Fatty acid composition of mitochondria from wild-type and FADS2-knockout human U2OS cells with and without linoleic acid feeding

Crude mitochondria were isolated from human U2OS osteosarcoma cells, either wild-type or with FADS2 knocked out by CRISPR/Cas9, grown with or without added linoleic acid. Lipids were hydrolysed with alkali before measurement, so the fatty acids include those released from membrane glycerolipids. FADS2 encodes the delta-6 desaturase, which adds a double bond to linoleic acid (18:2) as the first step toward gamma-linolenic (18:3), dihomo-gamma-linolenic (20:3) and arachidonic (20:4) acids. The study asks how lipid unsaturation affects pore formation by the apoptotic proteins BAX and BAK.

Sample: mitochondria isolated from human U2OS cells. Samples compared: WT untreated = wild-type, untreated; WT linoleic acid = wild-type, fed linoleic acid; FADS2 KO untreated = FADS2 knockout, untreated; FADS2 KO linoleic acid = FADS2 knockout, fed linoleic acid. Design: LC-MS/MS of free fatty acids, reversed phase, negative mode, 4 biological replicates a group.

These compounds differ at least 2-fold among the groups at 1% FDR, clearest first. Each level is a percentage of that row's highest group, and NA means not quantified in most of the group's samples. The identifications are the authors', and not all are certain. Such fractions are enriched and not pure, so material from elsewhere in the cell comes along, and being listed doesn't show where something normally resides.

| Metabolite | WT untreated | WT linoleic acid | FADS2 KO untreated | FADS2 KO linoleic acid |
| --- | --- | --- | --- | --- |
| FA 18:3 | 16 | 100 | 4 | 5 |
| FA 18:2 | 20 | 64 | 15 | 100 |
| FA 20:3 | 75 | 100 | 18 | 35 |
| FA 14:1 | 100 | 95 | 19 | 19 |
| Arachidonic acid | 67 | 100 | 54 | 48 |
| Docosahexaenoic acid | 100 | 71 | 72 | 48 |
| FA 20:2 | 73 | 74 | 46 | 100 |

The pattern follows the desaturase pathway: 18:3 and 20:3 are highest in linoleate-fed wild-type cells and stay low in the knockout even with feeding. Linoleic acid and its elongation product 20:2, which FADS2 does not make, reach their highest levels in fed knockout cells, where the substrate cannot be desaturated. 14:1 is also lower in the knockout without an obvious link to FADS2, so some differences may reflect properties of the edited line rather than loss of FADS2; the mitochondrial fractions are crude.